**Proteome of formatotrophic Escherichia coli strains carrying different formate dehydrogenases (1 to 141 of 283)**

These strains of Escherichia coli were engineered to obtain their energy and carbon from formate through the reductive glycine pathway. K4e depends on a single-subunit NAD-dependent formate dehydrogenase from Pseudomonas. K4M* and the adaptively evolved K4Me1 and K4Me2 instead express the multi-subunit, molybdenum-dependent formate dehydrogenase of Cupriavidus necator (fdsGBACD) from an IPTG-inducible plasmid. The evolved strains carry a lac operator mutation that raises its expression, plus point mutations in the RNA polymerase subunit gene rpoC.

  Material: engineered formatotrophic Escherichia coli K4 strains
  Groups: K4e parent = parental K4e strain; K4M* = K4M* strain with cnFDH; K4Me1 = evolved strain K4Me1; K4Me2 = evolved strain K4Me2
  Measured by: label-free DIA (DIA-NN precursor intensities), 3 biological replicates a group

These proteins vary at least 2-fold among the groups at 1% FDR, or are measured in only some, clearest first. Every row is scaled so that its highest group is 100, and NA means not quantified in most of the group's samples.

fdsA (Formate dehydrogenase) [ADVIMVIGANPTDGHPVFASR]: K4e parent = 3, K4M* = 100, K4Me1 = 90, K4Me2 = 100; gadB (Glutamate decarboxylase beta) [YWDVELR]: K4e parent = 100, K4M* = 16, K4Me1 = 6, K4Me2 = 3; gadA (Glutamate decarboxylase alpha) [AISTIAESK]: K4e parent = 100, K4M* = 12, K4Me1 = 6, K4Me2 = 5; gadC (Probable glutamate/gamma-aminobutyrate antiporter) [ANTGVTLEPINSQNAPK]: K4e parent = 100, K4M* = 28, K4Me1 = 11, K4Me2 = 3; rmf (Ribosome modulation factor) [GYQAGIAGR]: K4e parent = 100, K4M* = 16, K4Me1 = 2, K4Me2 = 3; fadB (Fatty acid oxidation complex subunit alpha) [MPLVEIIR]: K4e parent = 8, K4M* = 55, K4Me1 = 69, K4Me2 = 100; malE (Maltose-binding periplasmic protein) [FPQVAATGDGPDIIFWAHDR]: K4e parent = 6, K4M* = 38, K4Me1 = 92, K4Me2 = 100; mdtK (Multidrug resistance protein MdtK) [LGQGSTLDAQTAAR]: K4e parent = NA, K4M* = 100, K4Me1 = 2, K4Me2 = NA; lamB (Maltoporin) [ITLAQQWQAGDSIWSR]: K4e parent = 3, K4M* = 24, K4Me1 = 57, K4Me2 = 100.
slp (Outer membrane protein slp) [QSGFLDPVNYR]: K4e parent = 100, K4M* = 24, K4Me1 = 12, K4Me2 = 10; cbpA (Curved DNA-binding protein) [ESILLTIPPGSQAGQR]: K4e parent = 100, K4M* = 38, K4Me1 = 17, K4Me2 = 10; mdtE (Multidrug resistance protein MdtE) [AIGDQWVVTSGLQAGDR]: K4e parent = 100, K4M* = 28, K4Me1 = 4, K4Me2 = 1; mdtF (Multidrug resistance protein MdtF) [VELGAEDYSTVAR]: K4e parent = 100, K4M* = 24, K4Me1 = 3, K4Me2 = NA; glsA1 (Glutaminase 1) [VLQADNVPYILAEMMMEGLYGR]: K4e parent = 100, K4M* = 27, K4Me1 = 10, K4Me2 = 3; ulaD (3-keto-L-gulonate-6-phosphate decarboxylase UlaD) [LIAEEVDIIEVGTILCVGEGVR]: K4e parent = 100, K4M* = 3, K4Me1 = NA, K4Me2 = NA; mglA (Galactose/methyl galactoside import ATP-binding protein MglA) [IVIMDEPTSSLTEK]: K4e parent = 7, K4M* = 48, K4Me1 = 93, K4Me2 = 100; clpB (Chaperone protein ClpB) [VFVAEPSVEDTIAILR]: K4e parent = 100, K4M* = 27, K4Me1 = 21, K4Me2 = 14; ulaF (L-ribulose-5-phosphate 4-epimerase UlaF) [AADMVVVDMSGK]: K4e parent = 100, K4M* = 3, K4Me1 = 4, K4Me2 = 3.
hdeB (Acid stress chaperone HdeB) [GGDTVTLNETDLTQIPK]: K4e parent = 100, K4M* = 40, K4Me1 = 23, K4Me2 = 9; msrB (Peptide methionine sulfoxide reductase MsrB) [NLSEMQFYVTQNHGTEPPFTGR]: K4e parent = 2, K4M* = 89, K4Me1 = 94, K4Me2 = 100; ydeN (Uncharacterized sulfatase YdeN) [PNIIVLTMDDLGYGQLPFDKGSFDPK]: K4e parent = 5, K4M* = 44, K4Me1 = 78, K4Me2 = 100; gadE (Transcriptional regulator GadE) [IIVLAPYHISK]: K4e parent = 100, K4M* = 2, K4Me1 = NA, K4Me2 = NA; yjjV (Uncharacterized deoxyribonuclease YjjV) [IGVGGTITYPR]: K4e parent = 100, K4M* = 41, K4Me1 = 6, K4Me2 = 11; fadA (3-ketoacyl-CoA thiolase) [ISTTLLNLMER]: K4e parent = 11, K4M* = 38, K4Me1 = 76, K4Me2 = 100; aphA (Class B acid phosphatase) [IFYGDSDNDITAAR]: K4e parent = 4, K4M* = 79, K4Me1 = 37, K4Me2 = 100; mglB (D-galactose-binding periplasmic protein) [ALAINLVDPAAAGTVIEK]: K4e parent = 19, K4M* = 57, K4Me1 = 86, K4Me2 = 100; dnaK (Chaperone protein DnaK) [LESLVEDLVNR]: K4e parent = 100, K4M* = 37, K4Me1 = 24, K4Me2 = 19.
tnaA (Tryptophanase) [AVEIGSFLLGR]: K4e parent = 18, K4M* = 58, K4Me1 = 100, K4Me2 = 65; ompF (Outer membrane protein F) [YDANNIYLAANYGETR]: K4e parent = 15, K4M* = 63, K4Me1 = 70, K4Me2 = 100; fadL (Long-chain fatty acid transport protein) [TGIAFDDSPVPAQNR]: K4e parent = 12, K4M* = 62, K4Me1 = 84, K4Me2 = 100; tdk (Thymidine kinase) [TVVYTAEIDDR]: K4e parent = 4, K4M* = 62, K4Me1 = 79, K4Me2 = 100; ugpB (sn-glycerol-3-phosphate-binding periplasmic protein UgpB) [TPQQALDTAVER]: K4e parent = 20, K4M* = 82, K4Me1 = 94, K4Me2 = 100; ibpA (Small heat shock protein IbpA) [NFDLSPLYR]: K4e parent = 100, K4M* = 72, K4Me1 = 26, K4Me2 = 19; treF (Cytoplasmic trehalase) [MDPLDILIR]: K4e parent = 100, K4M* = 34, K4Me1 = 5, K4Me2 = 4; acs (Acetyl-coenzyme A synthetase) [LVITSDEGVR]: K4e parent = 25, K4M* = 76, K4Me1 = 100, K4Me2 = 99; loiP (Metalloprotease LoiP) [QEAEADDYSYDLLR]: K4e parent = 53, K4M* = 74, K4Me1 = 8, K4Me2 = 100.
hslU (ATP-dependent protease ATPase subunit HslU) [ILDVLIPPAK]: K4e parent = 100, K4M* = 45, K4Me1 = 28, K4Me2 = 26; btuB (Vitamin B12 transporter BtuB) [TNYDAYYSPGSPLLDTR]: K4e parent = 12, K4M* = 62, K4Me1 = 93, K4Me2 = 100; hdeA (Acid stress chaperone HdeA) [DKPEDAVLDVQGIATVTPAIVQACTQDK]: K4e parent = 100, K4M* = 12, K4Me1 = 5, K4Me2 = 6; coaE (Dephospho-CoA kinase) [EHVEQILAAQATR]: K4e parent = 100, K4M* = NA, K4Me1 = NA, K4Me2 = 4; yebV (Uncharacterized protein YebV) [IGAFEIDDGELHGESPGDR]: K4e parent = 100, K4M* = 27, K4Me1 = 25, K4Me2 = 12; leuC (3-isopropylmalate dehydratase large subunit) [IFIEAGFEWR]: K4e parent = 100, K4M* = 71, K4Me1 = 32, K4Me2 = 16; gloB (Hydroxyacylglutathione hydrolase) [FALSILPHDLSINDYYR]: K4e parent = 10, K4M* = 64, K4Me1 = 100, K4Me2 = 91; ydcI (Uncharacterized HTH-type transcriptional regulator YdcI) [TLNELEQLTGAR]: K4e parent = 17, K4M* = 72, K4Me1 = 59, K4Me2 = 100; talA (Transaldolase A) [LIPPSQTFPR]: K4e parent = 100, K4M* = 63, K4Me1 = 41, K4Me2 = 31.
groL (60 kDa chaperonin) [AAVEEGVVAGGGVALIR]: K4e parent = 100, K4M* = 45, K4Me1 = 33, K4Me2 = 31; folM (Dihydrofolate reductase FolM) [TQPLPILITGGGR]: K4e parent = 100, K4M* = 14, K4Me1 = 8, K4Me2 = 34; tyrA (T-protein) [FGEAIELLEQGDK]: K4e parent = 100, K4M* = 27, K4Me1 = 35, K4Me2 = 15; miaB ((Dimethylallyl)adenosine tRNA methylthiotransferase MiaB) [SPVVDISFPEIEK]: K4e parent = 100, K4M* = NA, K4Me1 = 6, K4Me2 = 14; cycA (D-serine/D-alanine/glycine transporter) [VVADDQAPAEQSLR]: K4e parent = 19, K4M* = 77, K4Me1 = 97, K4Me2 = 100; htpG (Chaperone protein HtpG) [GLIDSSDLPLNVSR]: K4e parent = 100, K4M* = 41, K4Me1 = 34, K4Me2 = 27; mppA (Periplasmic murein peptide-binding protein) [GYPINNPEDVAYSR]: K4e parent = 25, K4M* = 99, K4Me1 = 93, K4Me2 = 100; betB (NAD/NADP-dependent betaine aldehyde dehydrogenase) [AGDVFDPQTNFGPLVSFPHR]: K4e parent = 10, K4M* = 100, K4Me1 = NA, K4Me2 = 76; metQ (D-methionine-binding lipoprotein MetQ) [IVELEAPQLPR]: K4e parent = 35, K4M* = 75, K4Me1 = 85, K4Me2 = 100.
rluC (Ribosomal large subunit pseudouridine synthase C) [DYLALVR]: K4e parent = 12, K4M* = 100, K4Me1 = 70, K4Me2 = 77; nanE (Putative N-acetylmannosamine-6-phosphate 2-epimerase) [IEGVANLQATR]: K4e parent = 12, K4M* = 20, K4Me1 = 100, K4Me2 = 90; yiiM (Protein YiiM) [WGEALIQVSQPR]: K4e parent = 78, K4M* = 100, K4Me1 = 19, K4Me2 = 73; adhP (Alcohol dehydrogenase, propanol-preferring) [VVAVGLPPESMSLDIPR]: K4e parent = 100, K4M* = 73, K4Me1 = 27, K4Me2 = 18; ahpF (Alkyl hydroperoxide reductase subunit F) [ELLAEIAELSDK]: K4e parent = 100, K4M* = 31, K4Me1 = 64, K4Me2 = 42; gltI (Glutamate/aspartate periplasmic-binding protein) [LIPITSQNR]: K4e parent = 31, K4M* = 66, K4Me1 = 95, K4Me2 = 100; pflB (Formate acetyltransferase 1) [VDDLAVDLVER]: K4e parent = 100, K4M* = 35, K4Me1 = 38, K4Me2 = 29; prlC (Oligopeptidase A) [LVAVVPSPSWGR]: K4e parent = 100, K4M* = 38, K4Me1 = 32, K4Me2 = 31; yedE (UPF0394 inner membrane protein YedE) [FTLLPIFR]: K4e parent = 9, K4M* = 26, K4Me1 = 38, K4Me2 = 100.
fucI (L-fucose isomerase) [FLTEGGVPFTMTR]: K4e parent = 21, K4M* = 59, K4Me1 = 80, K4Me2 = 100; metK (S-adenosylmethionine synthase) [VPSEQLTLLVR]: K4e parent = 100, K4M* = 35, K4Me1 = 38, K4Me2 = 43; hmp (Flavohemoprotein) [ATIPLLVETGPK]: K4e parent = 17, K4M* = 15, K4Me1 = 97, K4Me2 = 100; acrA (Multidrug efflux pump subunit AcrA) [TEPLQITTELPGR]: K4e parent = 28, K4M* = 90, K4Me1 = 100, K4Me2 = 85; glyS (Glycine--tRNA ligase beta subunit) [TFLVEIGTEELPPK]: K4e parent = 100, K4M* = 34, K4Me1 = 59, K4Me2 = 34; gor (Glutathione reductase) [FNWETLIASR]: K4e parent = 100, K4M* = 34, K4Me1 = 19, K4Me2 = 44; yhjG (Uncharacterized protein YhjG) [LADLGPLIGVDSGK]: K4e parent = 100, K4M* = 52, K4Me1 = 20, K4Me2 = 25; acrB (Multidrug efflux pump subunit AcrB) [LATGANALDTAAAIR]: K4e parent = 22, K4M* = 78, K4Me1 = 80, K4Me2 = 100; hsdR (Type I restriction enzyme EcoKI R protein) [ILFLVDR]: K4e parent = 11, K4M* = 70, K4Me1 = 87, K4Me2 = 100.
aldA (Lactaldehyde dehydrogenase) [IVDEIGLPR]: K4e parent = 35, K4M* = 65, K4Me1 = 90, K4Me2 = 100; sufD (FeS cluster assembly protein SufD) [DALALTLDSVR]: K4e parent = 100, K4M* = 51, K4Me1 = 17, K4Me2 = 18; yhgF (Protein YhgF) [EITGGLDDTQLR]: K4e parent = 67, K4M* = 100, K4Me1 = 18, K4Me2 = 26; yahK (Aldehyde reductase YahK) [ALGADEVVNSR]: K4e parent = 100, K4M* = 48, K4Me1 = 34, K4Me2 = 32; livK (Leucine-specific-binding protein) [ANGANTVIGPLNWDEK]: K4e parent = 35, K4M* = 94, K4Me1 = 100, K4Me2 = 91; glyQ (Glycine--tRNA ligase alpha subunit) [EAQQLLALENPLPLPAYER]: K4e parent = 100, K4M* = 32, K4Me1 = 53, K4Me2 = 32; treA (Periplasmic trehalase) [HFVNVNFTLPK]: K4e parent = 29, K4M* = 89, K4Me1 = 98, K4Me2 = 100; tktB (Transketolase 2) [ESVLPSNVAAR]: K4e parent = 100, K4M* = 47, K4Me1 = 33, K4Me2 = 32; yceI (Protein YceI) [VNVTINTTSVDTNHAER]: K4e parent = 20, K4M* = 97, K4Me1 = 100, K4Me2 = 72.
aldB (Aldehyde dehydrogenase B) [ALVQESIYER]: K4e parent = 100, K4M* = 39, K4Me1 = 72, K4Me2 = 36; cpdB (2',3'-cyclic-nucleotide 2'-phosphodiesterase/3'-nucleotidase) [LPVLSAAAPFK]: K4e parent = 29, K4M* = 39, K4Me1 = 86, K4Me2 = 100; fumC (Fumarate hydratase class II) [ASELLGGVR]: K4e parent = 38, K4M* = 51, K4Me1 = 100, K4Me2 = 82; glpK (Glycerol kinase) [ATLESIAYQTR]: K4e parent = 25, K4M* = 45, K4Me1 = 65, K4Me2 = 100; fumA (Fumarate hydratase class I, aerobic) [VAPEALTLLAR]: K4e parent = 29, K4M* = 45, K4Me1 = 68, K4Me2 = 100; yibF (Uncharacterized GST-like protein YibF) [SLDVLEGYLVDGTLK]: K4e parent = 100, K4M* = 49, K4Me1 = 62, K4Me2 = 22; rnk (Regulator of nucleoside diphosphate kinase) [SRPTIIINDLDAER]: K4e parent = 20, K4M* = 29, K4Me1 = 77, K4Me2 = 100; yeaD (Putative glucose-6-phosphate 1-epimerase) [IFALPVIEQISPVLSR]: K4e parent = 37, K4M* = 54, K4Me1 = 100, K4Me2 = 68; aidB (Putative acyl-CoA dehydrogenase AidB) [YDSHLLPGGQK]: K4e parent = 100, K4M* = 38, K4Me1 = 25, K4Me2 = 15.
livJ (Leu/Ile/Val-binding protein) [GYQLILR]: K4e parent = 37, K4M* = 100, K4Me1 = 96, K4Me2 = 93; uidA (Beta-glucuronidase) [AIAVPGSFNDQFADADIR]: K4e parent = 27, K4M* = 51, K4Me1 = 100, K4Me2 = 93; fadJ (Fatty acid oxidation complex subunit alpha) [AFGELAMTPQSQALR]: K4e parent = 30, K4M* = 84, K4Me1 = 81, K4Me2 = 100; argT (Lysine-arginine-ornithine-binding periplasmic protein) [YFGDGTGVGLR]: K4e parent = 31, K4M* = 74, K4Me1 = 96, K4Me2 = 100; sufB (FeS cluster assembly protein SufB) [LLAISLEHSVG]: K4e parent = 100, K4M* = 18, K4Me1 = 29, K4Me2 = NA; oppA (Periplasmic oligopeptide-binding protein) [KPITDLGVK]: K4e parent = 40, K4M* = 64, K4Me1 = 74, K4Me2 = 100; yjcH (Inner membrane protein YjcH) [LNNEVLHEVQAS]: K4e parent = 14, K4M* = 62, K4Me1 = 100, K4Me2 = 100; sra (Stationary-phase-induced ribosome-associated protein) [SSVVNNPTGR]: K4e parent = 100, K4M* = 33, K4Me1 = 25, K4Me2 = 28; yhjJ (Protein YhjJ) [ETPAPVPTLSPLR]: K4e parent = 100, K4M* = 51, K4Me1 = 39, K4Me2 = 32.
avtA (Valine--pyruvate aminotransferase) [PNIELLPEGQFK]: K4e parent = 100, K4M* = 38, K4Me1 = 65, K4Me2 = 38; ynfB (UPF0482 protein YnfB) [LVIESGDSAQSR]: K4e parent = 25, K4M* = 75, K4Me1 = 100, K4Me2 = 92; pykF (Pyruvate kinase I) [LDAPLIVVATQGGK]: K4e parent = 100, K4M* = 62, K4Me1 = 54, K4Me2 = 43; nagZ (Beta-hexosaminidase) [LVVAVDQEGGR]: K4e parent = 24, K4M* = 85, K4Me1 = 100, K4Me2 = 90; yecS (Inner membrane amino-acid ABC transporter permease protein YecS) [AILPQAAR]: K4e parent = 22, K4M* = 95, K4Me1 = 94, K4Me2 = 100; ydcS (Putative ABC transporter periplasmic-binding protein YdcS) [LDIIAWPGYIER]: K4e parent = 33, K4M* = 90, K4Me1 = 100, K4Me2 = 86; qorA (Quinone oxidoreductase 1) [AIGINFIDTYIR]: K4e parent = 100, K4M* = 62, K4Me1 = 56, K4Me2 = 42; glnH (Glutamine-binding periplasmic protein) [NVDLALAGITITDER]: K4e parent = 29, K4M* = 69, K4Me1 = 95, K4Me2 = 100; pckA (Phosphoenolpyruvate carboxykinase) [DALLENVTVR]: K4e parent = 41, K4M* = 50, K4Me1 = 91, K4Me2 = 100.
rpmB (50S ribosomal protein L28) [GIDTVLAELR]: K4e parent = 100, K4M* = 44, K4Me1 = 58, K4Me2 = 40; purU (Formyltetrahydrofolate deformylase) [FDIPFELVSHEGLTR]: K4e parent = 30, K4M* = 91, K4Me1 = 98, K4Me2 = 100; ppiA (Peptidyl-prolyl cis-trans isomerase A) [ISQVPTHDVGPYQNVPSKPVVILSAK]: K4e parent = 18, K4M* = 78, K4Me1 = 100, K4Me2 = 82; ucpA (Oxidoreductase UcpA) [TALITGALQGIGEGIAR]: K4e parent = 33, K4M* = 75, K4Me1 = 82, K4Me2 = 100; uxuB (D-mannonate oxidoreductase) [TTIVDSNLPVAR]: K4e parent = 29, K4M* = 63, K4Me1 = 87, K4Me2 = 100; ytfJ (Uncharacterized protein YtfJ) [VPPIGITDR]: K4e parent = 26, K4M* = 70, K4Me1 = 100, K4Me2 = 84; malM (Maltose operon periplasmic protein) [GVGNSIPDIPDPVAR]: K4e parent = NA, K4M* = 22, K4Me1 = 47, K4Me2 = 100; ghrB (Glyoxylate/hydroxypyruvate reductase B) [ALPDDLLQR]: K4e parent = 100, K4M* = 32, K4Me1 = 29, K4Me2 = 52; ilvD (Dihydroxy-acid dehydratase) [GIQLQVSDAELAAR]: K4e parent = 39, K4M* = 44, K4Me1 = 63, K4Me2 = 100.
ygfF (Uncharacterized oxidoreductase YgfF) [AIALVTGGSR]: K4e parent = 42, K4M* = 37, K4Me1 = 100, K4Me2 = 96; folX (D-erythro-7,8-dihydroneopterin triphosphate epimerase) [LTQDVLDIAR]: K4e parent = 23, K4M* = 59, K4Me1 = 73, K4Me2 = 100; rpmF (50S ribosomal protein L32) [SHDALTAVTSLSVDK]: K4e parent = 100, K4M* = 45, K4Me1 = 31, K4Me2 = 38; dps (DNA protection during starvation protein) [DDDTADILTAASR]: K4e parent = 89, K4M* = 100, K4Me1 = 56, K4Me2 = 38; mfd (Transcription-repair-coupling factor) [NLALICESDLLGER]: K4e parent = 100, K4M* = 59, K4Me1 = 43, K4Me2 = 36; bglX (Periplasmic beta-glucosidase) [LPMSFPR]: K4e parent = 31, K4M* = 71, K4Me1 = 78, K4Me2 = 100; dnaG (DNA primase) [VFINDLLAR]: K4e parent = NA, K4M* = 23, K4Me1 = 88, K4Me2 = 100; pyrB (Aspartate carbamoyltransferase catalytic chain) [HIISINDLSR]: K4e parent = 45, K4M* = 86, K4Me1 = 100, K4Me2 = 56; livF (High-affinity branched-chain amino acid transport ATP-binding protein LivF) [WVYELFPR]: K4e parent = 22, K4M* = 100, K4Me1 = 75, K4Me2 = 58.
cysH (Phosphoadenosine phosphosulfate reductase) [VLPIIDWDNR]: K4e parent = 100, K4M* = 26, K4Me1 = 20, K4Me2 = 31; glnQ (Glutamine transport ATP-binding protein GlnQ) [LEEITSGDLIVDGLK]: K4e parent = 38, K4M* = 75, K4Me1 = 95, K4Me2 = 100; fdhE (Protein FdhE) [TADMIPPLLFPR]: K4e parent = 26, K4M* = 45, K4Me1 = 100, K4Me2 = 86; groS (10 kDa chaperonin) [VGDIVIFNDGYGVK]: K4e parent = 100, K4M* = 49, K4Me1 = 47, K4Me2 = 41; ndk (Nucleoside diphosphate kinase) [DLLGATNPANALAGTLR]: K4e parent = 40, K4M* = 80, K4Me1 = 72, K4Me2 = 100; cysB (HTH-type transcriptional regulator CysB) [HLTQVTPAGQEIIR]: K4e parent = 29, K4M* = 83, K4Me1 = 79, K4Me2 = 100; rsmJ (Ribosomal RNA small subunit methyltransferase J) [NPVVAALLDDGLAR]: K4e parent = 100, K4M* = 27, K4Me1 = 19, K4Me2 = 19; purK (N5-carboxyaminoimidazole ribonucleotide synthase) [DVFPIIADR]: K4e parent = 100, K4M* = 34, K4Me1 = 21, K4Me2 = 52; ygaM (Uncharacterized protein YgaM) [NDVDDGVQDIQNDVNQLADSLESVLK]: K4e parent = 100, K4M* = 68, K4Me1 = 25, K4Me2 = 44.
wzzB (Chain length determinant protein) [QNLLDIESLK]: K4e parent = 32, K4M* = 100, K4Me1 = 77, K4Me2 = 90; dppA (Periplasmic dipeptide transport protein) [IGTTEVIPGLAEK]: K4e parent = 42, K4M* = 64, K4Me1 = 49, K4Me2 = 100; dppD (Dipeptide transport ATP-binding protein DppD) [AIDLLNQVGIPDPASR]: K4e parent = 34, K4M* = 67, K4Me1 = 59, K4Me2 = 100; mukB (Chromosome partition protein MukB) [TPQTIGEELLDYR]: K4e parent = 29, K4M* = 35, K4Me1 = 29, K4Me2 = 100; uvrA (UvrABC system protein A) [VIQNPELSLAGGAIR]: K4e parent = 100, K4M* = 65, K4Me1 = 34, K4Me2 = 33; ycaC (Uncharacterized protein YcaC) [AQFPDTPYIAR]: K4e parent = 100, K4M* = 51, K4Me1 = 37, K4Me2 = 39.

K4e shows the highest levels of the GadE-controlled acid-stress program (gadA, gadB, gadC, gadE, hdeB, mdtE, mdtF) and of the stationary-phase factor rmf. Toward the evolved K4Me2, fatty acid degradation (fadA, fadB, fadL), maltose uptake (malE, lamB) and galactose transport (mglA, mglB) rise. Because rpoC mutations can alter transcription globally, these shifts may reflect evolved regulatory changes as well as the swap of formate dehydrogenase.